# Gill proteins across four wild threespine stickleback populations (Gasterosteus aculeatus)

Gills were taken from wild threespine sticklebacks caught in four habitats that differ in salinity, temperature and armour-plate morph. The habitats are a marine bay in California, a freshwater lake in California, a warm brackish lagoon in Baja California, Mexico, and a brackish lagoon in Alaska. The gill is the main site of ion exchange with the surrounding water, so its proteome reflects osmoregulatory demands. Because these are wild fish, differences may come from genetic adaptation, from acclimation to local conditions, or both.

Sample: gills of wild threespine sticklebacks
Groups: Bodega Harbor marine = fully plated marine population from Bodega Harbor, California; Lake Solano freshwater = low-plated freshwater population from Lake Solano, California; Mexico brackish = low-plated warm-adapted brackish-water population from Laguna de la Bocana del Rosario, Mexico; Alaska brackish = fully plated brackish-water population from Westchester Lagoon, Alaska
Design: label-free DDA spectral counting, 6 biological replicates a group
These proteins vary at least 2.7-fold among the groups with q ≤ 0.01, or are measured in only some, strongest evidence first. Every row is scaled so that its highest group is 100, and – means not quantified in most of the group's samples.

| Gene or accession | Protein | Bodega Harbor marine | Lake Solano freshwater | Mexico brackish | Alaska brackish |
| --- | --- | --- | --- | --- | --- |
| G3NT01 | Heat shock 47 kDa protein / Serpin H1 / Collagen binding protein 1 | – | 5 | 100 | – |
| G3NLU0 | Reticulocalbin 1 | 11 | 12 | 100 | 12 |
| G3NPC5 | Tryptase alpha/beta 1 / Mast cell protease 7 | 11 | 41 | 100 | 18 |
| G3Q8L9 | T-complex protein 1 subunit eta | 57 | 63 | 15 | 100 |
| G3PZR4 | Annexin A3 | 70 | 100 | 12 | 72 |
| G3NKK3 | Collagen alpha-4 type IV chain | 100 | – | 7 | 7 |
| G3P7I0 | T-complex protein 1 subunit gamma | 72 | 97 | 12 | 100 |
| G3NSP8 | Peptidyl-prolyl cis-trans isomerase FKBP10 | 7 | 100 | 21 | 7 |
| G3PUF6 | Complement factor H-related protein 1 | 13 | 39 | 100 | 9 |
| G3N8Q3 | Tropomyosin alpha-3 chain | 5 | 24 | 100 | 13 |
| G3PVY2 | High mobility group protein B2 | 74 | 85 | 100 | 14 |
| G3Q9Q7 | Heat shock 47 kDa protein / Serpin H1 / Collagen binding protein 1 | 16 | 44 | 100 | 14 |
| G3PIF4 | von Willebrand factor | 10 | 9 | 10 | 100 |
| G3NLD8 | High density lipoprotein | 62 | 100 | 16 | 52 |
| G3PXC5 | Fibrinogen gamma | 66 | 17 | 16 | 100 |
| G3PN26 | Metalloendopeptidase | 18 | 100 | 25 | 34 |
| G3Q4A0 | Fibrinogen beta chain | 51 | 26 | 17 | 100 |
| G3NZU2 | Putative ATP-dependent RNA helicase an3 | 66 | 93 | 19 | 100 |
| G3PQ66 | Tubulin alpha chain | 70 | 53 | 16 | 100 |
| G3PIF1 | Actin cross-linking protein alpha-actinin 4 | 78 | 64 | 18 | 100 |
| G3Q402 | Tropomyosin alpha-1 chain | 19 | 43 | 100 | 19 |
| G3P5J5 | Flotillin-1 | 46 | 43 | 15 | 100 |
| G3NNI3 | 60S acidic ribosomal protein P2 | 57 | 57 | 100 | 28 |
| G3PRG7 | Sodium/potassium-transporting ATPase subunit beta 233 | 89 | 49 | 31 | 100 |
| G3PYR1 | Transaldolase | 83 | 97 | 22 | 100 |
| G3Q486 | ATP synthase subunit d | 86 | 92 | 100 | 25 |
| G3P8Z9 | Tropomyosin alpha-1 chain | 23 | 39 | 100 | 29 |
| COX5B | Cytochrome c oxidase subunit 5B | 100 | 67 | 68 | 21 |
| G3NJU3 | Myosin light chain 9 | 44 | 37 | 100 | 68 |
| G3Q639 | Myosin 11 heavy chain | 57 | 21 | 29 | 100 |
| G3NIZ1 | Acetyl-CoA acyltransferase 2 | 100 | 98 | 35 | 81 |
| G3Q6S8 | Rab GDP dissociation inhibitor beta / GDP dissociation inhibitor 2 | 70 | 56 | 29 | 100 |
| G3NBD5 | Adenylate kinase 2 | 100 | 90 | 37 | 28 |
| G3PQE3 | Major vault protein | 94 | 80 | 37 | 100 |
| G3NVV4 | Matrix Gla protein | 40 | 32 | 100 | 44 |
| G3NJN6 | Nidogen-1 / Entactin | 56 | 36 | 100 | 87 |
| G3NZH1 | Protein-glutamine gamma-glutamyltransferase 2 | 33 | 67 | 100 | 43 |
| G3N8T1 | Anterior gradient protein 2 | 100 | 87 | 37 | 58 |

The warm-adapted Mexican fish stand out for the collagen chaperone HSP47 (Serpin H1, both entries), reticulocalbin, a mast cell tryptase, complement factor H-related protein and several tropomyosins. The Alaskan brackish-water fish peak for a Na+/K+-ATPase beta subunit, chaperonin CCT subunits and smooth-muscle myosin heavy chain. Gills are heavily perfused, so fibrinogen chains and von Willebrand factor, which are highest in the Alaskan fish, may partly reflect differing blood content.